Title: Mitochondria from Saccharomyces cerevisiae with wild-type or phosphosite-mutant Sam37 at 23 °C and 37 °C (rows 1–74 of 599)

Sam37 is a subunit of the SAM complex in the mitochondrial outer membrane, which folds and inserts beta-barrel proteins such as the TOM channel Tom40 and the porins. Three phosphorylatable residues in a flexible region of Sam37 were changed either to alanine, which cannot be phosphorylated, or to glutamate, which mimics phosphorylation. Mitochondria were isolated from wild-type and mutant yeast kept at 23 °C or at the elevated temperature of 37 °C.

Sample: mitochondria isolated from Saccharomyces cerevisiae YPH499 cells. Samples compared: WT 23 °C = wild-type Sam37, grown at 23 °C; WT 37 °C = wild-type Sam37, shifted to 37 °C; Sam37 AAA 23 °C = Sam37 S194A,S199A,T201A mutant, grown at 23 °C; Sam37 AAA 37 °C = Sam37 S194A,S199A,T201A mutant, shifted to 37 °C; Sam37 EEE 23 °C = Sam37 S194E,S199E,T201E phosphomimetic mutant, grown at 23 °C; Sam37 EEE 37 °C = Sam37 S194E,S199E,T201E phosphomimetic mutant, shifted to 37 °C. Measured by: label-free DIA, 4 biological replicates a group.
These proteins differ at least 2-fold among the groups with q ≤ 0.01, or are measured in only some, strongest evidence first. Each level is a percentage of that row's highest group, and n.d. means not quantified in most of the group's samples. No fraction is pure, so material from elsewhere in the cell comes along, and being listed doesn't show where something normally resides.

TPO2 (Polyamine transporter 2): WT 23 °C = 10, WT 37 °C = 100, Sam37 AAA 23 °C = 7, Sam37 AAA 37 °C = 96, Sam37 EEE 23 °C = 6, Sam37 EEE 37 °C = 93; POR2 (Non-selective voltage-gated ion channel 2): WT 23 °C = 100, WT 37 °C = 11, Sam37 AAA 23 °C = 85, Sam37 AAA 37 °C = 10, Sam37 EEE 23 °C = 85, Sam37 EEE 37 °C = 11; YRO2 (Protein YRO2): WT 23 °C = 13, WT 37 °C = 100, Sam37 AAA 23 °C = 12, Sam37 AAA 37 °C = 92, Sam37 EEE 23 °C = 11, Sam37 EEE 37 °C = 69; GPG1 (Heterotrimeric G protein gamma subunit GPG1): WT 23 °C = 8, WT 37 °C = 54, Sam37 AAA 23 °C = 7, Sam37 AAA 37 °C = 55, Sam37 EEE 23 °C = 8, Sam37 EEE 37 °C = 100; STL1 (Sugar transporter STL1): WT 23 °C = 87, WT 37 °C = 9, Sam37 AAA 23 °C = 100, Sam37 AAA 37 °C = 10, Sam37 EEE 23 °C = 92, Sam37 EEE 37 °C = 9; YJR096W (Uncharacterized oxidoreductase YJR096W): WT 23 °C = 18, WT 37 °C = 100, Sam37 AAA 23 °C = 15, Sam37 AAA 37 °C = 81, Sam37 EEE 23 °C = 15, Sam37 EEE 37 °C = 51; UPS3 (Protein UPS3, mitochondrial): WT 23 °C = 100, WT 37 °C = 15, Sam37 AAA 23 °C = 100, Sam37 AAA 37 °C = 14, Sam37 EEE 23 °C = 91, Sam37 EEE 37 °C = 10; MCR1 (NADH-cytochrome b5 reductase 2): WT 23 °C = 96, WT 37 °C = 19, Sam37 AAA 23 °C = 100, Sam37 AAA 37 °C = 17, Sam37 EEE 23 °C = 85, Sam37 EEE 37 °C = 18; TSC10 (3-ketodihydrosphingosine reductase TSC10): WT 23 °C = 89, WT 37 °C = 14, Sam37 AAA 23 °C = 100, Sam37 AAA 37 °C = 14, Sam37 EEE 23 °C = 87, Sam37 EEE 37 °C = 15; UTH1 (Probable secreted beta-glucosidase UTH1): WT 23 °C = 16, WT 37 °C = 81, Sam37 AAA 23 °C = 17, Sam37 AAA 37 °C = 83, Sam37 EEE 23 °C = 25, Sam37 EEE 37 °C = 100; AQY3 (Aquaglycerol porin AQY3): WT 23 °C = 100, WT 37 °C = 21, Sam37 AAA 23 °C = 93, Sam37 AAA 37 °C = 20, Sam37 EEE 23 °C = 98, Sam37 EEE 37 °C = 19; YJL133C-A (Uncharacterized protein YJL133C-A): WT 23 °C = 100, WT 37 °C = 20, Sam37 AAA 23 °C = 100, Sam37 AAA 37 °C = 21, Sam37 EEE 23 °C = 87, Sam37 EEE 37 °C = 14; FMP23 (Protein FMP23, mitochondrial): WT 23 °C = 100, WT 37 °C = 22, Sam37 AAA 23 °C = 92, Sam37 AAA 37 °C = 20, Sam37 EEE 23 °C = 77, Sam37 EEE 37 °C = 18; HSP82 (ATP-dependent molecular chaperone HSP82): WT 23 °C = 10, WT 37 °C = 100, Sam37 AAA 23 °C = 14, Sam37 AAA 37 °C = 95, Sam37 EEE 23 °C = 17, Sam37 EEE 37 °C = 95; TFS1 (Carboxypeptidase Y inhibitor): WT 23 °C = 21, WT 37 °C = 100, Sam37 AAA 23 °C = 19, Sam37 AAA 37 °C = 95, Sam37 EEE 23 °C = 22, Sam37 EEE 37 °C = 76; STE2 (Pheromone alpha factor receptor): WT 23 °C = 100, WT 37 °C = 15, Sam37 AAA 23 °C = 82, Sam37 AAA 37 °C = 11, Sam37 EEE 23 °C = 86, Sam37 EEE 37 °C = 10; BOL1 (BolA-like protein 1): WT 23 °C = 100, WT 37 °C = 27, Sam37 AAA 23 °C = 82, Sam37 AAA 37 °C = 20, Sam37 EEE 23 °C = 77, Sam37 EEE 37 °C = 20; TY1B-BR/TY1B-GR3/TY1B-PL (Transposon Ty1-BR Gag-Pol polyprotein): WT 23 °C = 19, WT 37 °C = 86, Sam37 AAA 23 °C = 25, Sam37 AAA 37 °C = 100, Sam37 EEE 23 °C = 26, Sam37 EEE 37 °C = 100; TOM40 (Mitochondrial import receptor subunit TOM40): WT 23 °C = 100, WT 37 °C = 69, Sam37 AAA 23 °C = 88, Sam37 AAA 37 °C = 54, Sam37 EEE 23 °C = 79, Sam37 EEE 37 °C = 20; YPL107W (UPF0651 protein YPL107W, mitochondrial): WT 23 °C = 100, WT 37 °C = 34, Sam37 AAA 23 °C = 86, Sam37 AAA 37 °C = 33, Sam37 EEE 23 °C = 83, Sam37 EEE 37 °C = 23.
HXT2 (High-affinity glucose transporter HXT2): WT 23 °C = 90, WT 37 °C = 6, Sam37 AAA 23 °C = 96, Sam37 AAA 37 °C = 7, Sam37 EEE 23 °C = 100, Sam37 EEE 37 °C = 8; PUF4 (Pumilio homology domain family member 4): WT 23 °C = 100, WT 37 °C = 22, Sam37 AAA 23 °C = 97, Sam37 AAA 37 °C = 23, Sam37 EEE 23 °C = 65, Sam37 EEE 37 °C = 19; BIO2 (Biotin synthase, mitochondrial): WT 23 °C = 100, WT 37 °C = 32, Sam37 AAA 23 °C = 96, Sam37 AAA 37 °C = 30, Sam37 EEE 23 °C = 82, Sam37 EEE 37 °C = 26; HXT7 (High-affinity hexose transporter HXT7): WT 23 °C = 100, WT 37 °C = 30, Sam37 AAA 23 °C = 96, Sam37 AAA 37 °C = 27, Sam37 EEE 23 °C = 98, Sam37 EEE 37 °C = 32; OAC1 (Mitochondrial oxaloacetate transport protein): WT 23 °C = 100, WT 37 °C = 29, Sam37 AAA 23 °C = 87, Sam37 AAA 37 °C = 25, Sam37 EEE 23 °C = 78, Sam37 EEE 37 °C = 21; TDH1 (Glyceraldehyde-3-phosphate dehydrogenase 1): WT 23 °C = 31, WT 37 °C = 97, Sam37 AAA 23 °C = 15, Sam37 AAA 37 °C = 100, Sam37 EEE 23 °C = 14, Sam37 EEE 37 °C = 73; ACO2 (Homocitrate dehydratase, mitochondrial): WT 23 °C = 100, WT 37 °C = 29, Sam37 AAA 23 °C = 95, Sam37 AAA 37 °C = 27, Sam37 EEE 23 °C = 89, Sam37 EEE 37 °C = 27; PET20 (Protein PET20, mitochondrial): WT 23 °C = 100, WT 37 °C = 25, Sam37 AAA 23 °C = 86, Sam37 AAA 37 °C = 25, Sam37 EEE 23 °C = 87, Sam37 EEE 37 °C = 17; PXA1 (Peroxisomal long-chain fatty acid import protein 2): WT 23 °C = 73, WT 37 °C = 19, Sam37 AAA 23 °C = 100, Sam37 AAA 37 °C = 20, Sam37 EEE 23 °C = 88, Sam37 EEE 37 °C = 35; PRD1 (Saccharolysin): WT 23 °C = 100, WT 37 °C = 30, Sam37 AAA 23 °C = 90, Sam37 AAA 37 °C = 28, Sam37 EEE 23 °C = 81, Sam37 EEE 37 °C = 25; HSP26 (Heat shock protein 26): WT 23 °C = 16, WT 37 °C = 60, Sam37 AAA 23 °C = 17, Sam37 AAA 37 °C = 58, Sam37 EEE 23 °C = 19, Sam37 EEE 37 °C = 100; DAP1 (Damage response protein 1): WT 23 °C = 25, WT 37 °C = 100, Sam37 AAA 23 °C = 27, Sam37 AAA 37 °C = 92, Sam37 EEE 23 °C = 26, Sam37 EEE 37 °C = 78; PAD1 (Flavin prenyltransferase PAD1, mitochondrial): WT 23 °C = 95, WT 37 °C = 31, Sam37 AAA 23 °C = 100, Sam37 AAA 37 °C = 32, Sam37 EEE 23 °C = 88, Sam37 EEE 37 °C = 31; HSC82/HSP82 (ATP-dependent molecular chaperone HSC82): WT 23 °C = 30, WT 37 °C = 100, Sam37 AAA 23 °C = 37, Sam37 AAA 37 °C = 99, Sam37 EEE 23 °C = 36, Sam37 EEE 37 °C = 96; PPT2 (Mitochondrial holo-[acyl-carrier-protein] synthase): WT 23 °C = 31, WT 37 °C = 100, Sam37 AAA 23 °C = 27, Sam37 AAA 37 °C = 91, Sam37 EEE 23 °C = 27, Sam37 EEE 37 °C = 79; NTA1 (Protein N-terminal amidase): WT 23 °C = 100, WT 37 °C = 47, Sam37 AAA 23 °C = 95, Sam37 AAA 37 °C = 41, Sam37 EEE 23 °C = 77, Sam37 EEE 37 °C = 23; MRX8 (MIOREX complex component 8): WT 23 °C = 100, WT 37 °C = 38, Sam37 AAA 23 °C = 85, Sam37 AAA 37 °C = 29, Sam37 EEE 23 °C = 84, Sam37 EEE 37 °C = 24; SPO14 (Phospholipase D1): WT 23 °C = 100, WT 37 °C = 30, Sam37 AAA 23 °C = 88, Sam37 AAA 37 °C = 25, Sam37 EEE 23 °C = 87, Sam37 EEE 37 °C = 30; PUS9 (tRNA pseudouridine(32) synthase, mitochondrial): WT 23 °C = 100, WT 37 °C = 35, Sam37 AAA 23 °C = 74, Sam37 AAA 37 °C = 33, Sam37 EEE 23 °C = 77, Sam37 EEE 37 °C = 23; TOM22 (Mitochondrial import receptor subunit TOM22): WT 23 °C = 100, WT 37 °C = 64, Sam37 AAA 23 °C = 92, Sam37 AAA 37 °C = 53, Sam37 EEE 23 °C = 76, Sam37 EEE 37 °C = 27.
HSP104 (Heat shock protein 104): WT 23 °C = 29, WT 37 °C = 100, Sam37 AAA 23 °C = 35, Sam37 AAA 37 °C = 97, Sam37 EEE 23 °C = 33, Sam37 EEE 37 °C = 91; GPM2 (Phosphoglycerate mutase 2): WT 23 °C = 16, WT 37 °C = 97, Sam37 AAA 23 °C = 19, Sam37 AAA 37 °C = 100, Sam37 EEE 23 °C = 22, Sam37 EEE 37 °C = 90; ICP55 (Intermediate cleaving peptidase 55): WT 23 °C = 100, WT 37 °C = 39, Sam37 AAA 23 °C = 88, Sam37 AAA 37 °C = 35, Sam37 EEE 23 °C = 81, Sam37 EEE 37 °C = 31; FET3 (Iron transport multicopper oxidase FET3): WT 23 °C = 92, WT 37 °C = 33, Sam37 AAA 23 °C = 89, Sam37 AAA 37 °C = 34, Sam37 EEE 23 °C = 100, Sam37 EEE 37 °C = 30; HSP78 (Heat shock protein 78, mitochondrial): WT 23 °C = 38, WT 37 °C = 100, Sam37 AAA 23 °C = 35, Sam37 AAA 37 °C = 87, Sam37 EEE 23 °C = 34, Sam37 EEE 37 °C = 86; MTG1 (Mitochondrial GTPase 1): WT 23 °C = 100, WT 37 °C = 41, Sam37 AAA 23 °C = 91, Sam37 AAA 37 °C = 36, Sam37 EEE 23 °C = 85, Sam37 EEE 37 °C = 30; PXA2 (Peroxisomal long-chain fatty acid import protein 1): WT 23 °C = 70, WT 37 °C = 20, Sam37 AAA 23 °C = 100, Sam37 AAA 37 °C = 23, Sam37 EEE 23 °C = 93, Sam37 EEE 37 °C = 27; AGX1 (Alanine--glyoxylate aminotransferase 1): WT 23 °C = 100, WT 37 °C = 45, Sam37 AAA 23 °C = 100, Sam37 AAA 37 °C = 39, Sam37 EEE 23 °C = 71, Sam37 EEE 37 °C = 21; TAZ1 (Tafazzin): WT 23 °C = 100, WT 37 °C = 40, Sam37 AAA 23 °C = 87, Sam37 AAA 37 °C = 38, Sam37 EEE 23 °C = 82, Sam37 EEE 37 °C = 31; HEM1 (5-aminolevulinate synthase, mitochondrial): WT 23 °C = 100, WT 37 °C = 28, Sam37 AAA 23 °C = 93, Sam37 AAA 37 °C = 29, Sam37 EEE 23 °C = 86, Sam37 EEE 37 °C = 33; CPR6 (Peptidyl-prolyl cis-trans isomerase CPR6): WT 23 °C = 31, WT 37 °C = 93, Sam37 AAA 23 °C = 33, Sam37 AAA 37 °C = 95, Sam37 EEE 23 °C = 30, Sam37 EEE 37 °C = 100; CSR2 (Transcription factor CSR2): WT 23 °C = 99, WT 37 °C = 34, Sam37 AAA 23 °C = 100, Sam37 AAA 37 °C = 32, Sam37 EEE 23 °C = 98, Sam37 EEE 37 °C = 32; FAA3 (Long-chain-fatty-acid--CoA ligase 3): WT 23 °C = 100, WT 37 °C = 32, Sam37 AAA 23 °C = 79, Sam37 AAA 37 °C = 26, Sam37 EEE 23 °C = 85, Sam37 EEE 37 °C = 28; MTO1 (Mitochondrial translation optimization protein 1): WT 23 °C = 100, WT 37 °C = 43, Sam37 AAA 23 °C = 95, Sam37 AAA 37 °C = 40, Sam37 EEE 23 °C = 94, Sam37 EEE 37 °C = 34; GLE1 (mRNA export factor GLE1): WT 23 °C = 100, WT 37 °C = 49, Sam37 AAA 23 °C = 90, Sam37 AAA 37 °C = 48, Sam37 EEE 23 °C = 72, Sam37 EEE 37 °C = 24; SIM1 (Probable secreted beta-glucosidase SIM1): WT 23 °C = 27, WT 37 °C = 89, Sam37 AAA 23 °C = 21, Sam37 AAA 37 °C = 99, Sam37 EEE 23 °C = 25, Sam37 EEE 37 °C = 100; MRX6 (MIOREX complex component 6): WT 23 °C = 100, WT 37 °C = 36, Sam37 AAA 23 °C = 79, Sam37 AAA 37 °C = 33, Sam37 EEE 23 °C = 75, Sam37 EEE 37 °C = 26; SHH4 (Mitochondrial inner membrane protein SHH4): WT 23 °C = 100, WT 37 °C = 16, Sam37 AAA 23 °C = 89, Sam37 AAA 37 °C = 21, Sam37 EEE 23 °C = 91, Sam37 EEE 37 °C = 23; ILV3 (Dihydroxy-acid dehydratase, mitochondrial): WT 23 °C = 100, WT 37 °C = 41, Sam37 AAA 23 °C = 95, Sam37 AAA 37 °C = 37, Sam37 EEE 23 °C = 86, Sam37 EEE 37 °C = 36; BAT1 (Branched-chain-amino-acid aminotransferase, mitochondrial): WT 23 °C = 100, WT 37 °C = 38, Sam37 AAA 23 °C = 91, Sam37 AAA 37 °C = 34, Sam37 EEE 23 °C = 86, Sam37 EEE 37 °C = 34.
PET130 (Protein PET130): WT 23 °C = 100, WT 37 °C = 37, Sam37 AAA 23 °C = 88, Sam37 AAA 37 °C = 35, Sam37 EEE 23 °C = 80, Sam37 EEE 37 °C = 34; TAT1 (Valine/tyrosine/tryptophan amino-acid permease 1): WT 23 °C = 85, WT 37 °C = 31, Sam37 AAA 23 °C = 100, Sam37 AAA 37 °C = 31, Sam37 EEE 23 °C = 96, Sam37 EEE 37 °C = 42; CYT2 (Holocytochrome-c1 synthase): WT 23 °C = 100, WT 37 °C = 45, Sam37 AAA 23 °C = 93, Sam37 AAA 37 °C = 40, Sam37 EEE 23 °C = 86, Sam37 EEE 37 °C = 32; STI1 (Heat shock protein STI1): WT 23 °C = 31, WT 37 °C = 97, Sam37 AAA 23 °C = 34, Sam37 AAA 37 °C = 99, Sam37 EEE 23 °C = 38, Sam37 EEE 37 °C = 100; AXL1 (Putative protease AXL1): WT 23 °C = 97, WT 37 °C = 32, Sam37 AAA 23 °C = 100, Sam37 AAA 37 °C = 31, Sam37 EEE 23 °C = 83, Sam37 EEE 37 °C = 27; RBL2 (Tubulin-specific chaperone A): WT 23 °C = 30, WT 37 °C = 100, Sam37 AAA 23 °C = 31, Sam37 AAA 37 °C = 96, Sam37 EEE 23 °C = 36, Sam37 EEE 37 °C = 93; OCT1 (Mitochondrial intermediate peptidase): WT 23 °C = 100, WT 37 °C = 41, Sam37 AAA 23 °C = 90, Sam37 AAA 37 °C = 35, Sam37 EEE 23 °C = 85, Sam37 EEE 37 °C = 32; ALD5 (Aldehyde dehydrogenase 5, mitochondrial): WT 23 °C = 100, WT 37 °C = 41, Sam37 AAA 23 °C = 89, Sam37 AAA 37 °C = 37, Sam37 EEE 23 °C = 85, Sam37 EEE 37 °C = 35; LEU1 (3-isopropylmalate dehydratase): WT 23 °C = 84, WT 37 °C = 30, Sam37 AAA 23 °C = 100, Sam37 AAA 37 °C = 34, Sam37 EEE 23 °C = 84, Sam37 EEE 37 °C = 35; PTC6 ([Pyruvate dehydrogenase [acetyl-transferring]]-phosphatase 2, mitochondrial): WT 23 °C = 100, WT 37 °C = 42, Sam37 AAA 23 °C = 92, Sam37 AAA 37 °C = 39, Sam37 EEE 23 °C = 88, Sam37 EEE 37 °C = 36; MGM101 (Mitochondrial genome maintenance protein MGM101): WT 23 °C = 100, WT 37 °C = 42, Sam37 AAA 23 °C = 86, Sam37 AAA 37 °C = 38, Sam37 EEE 23 °C = 80, Sam37 EEE 37 °C = 35; AI1 (Putative COX1/OXI3 intron 1 protein): WT 23 °C = 100, WT 37 °C = 45, Sam37 AAA 23 °C = 90, Sam37 AAA 37 °C = 43, Sam37 EEE 23 °C = 78, Sam37 EEE 37 °C = 33; PSD1 (Phosphatidylserine decarboxylase proenzyme 1, mitochondrial): WT 23 °C = 100, WT 37 °C = 47, Sam37 AAA 23 °C = 91, Sam37 AAA 37 °C = 41, Sam37 EEE 23 °C = 81, Sam37 EEE 37 °C = 34; POX1 (Acyl-coenzyme A oxidase): WT 23 °C = 85, WT 37 °C = 21, Sam37 AAA 23 °C = 90, Sam37 AAA 37 °C = 22, Sam37 EEE 23 °C = 100, Sam37 EEE 37 °C = 33.

Temperature dominates these profiles in every strain. The chaperones HSP82 and HSP26 are higher at 37 °C, while the porin POR2 and several plasma-membrane transporters such as STL1, HXT2 and AQY3 are far lower. TOM40 falls most sharply in the phosphomimetic strain at 37 °C. The plasma-membrane proteins show that the mitochondrial preparation is not pure.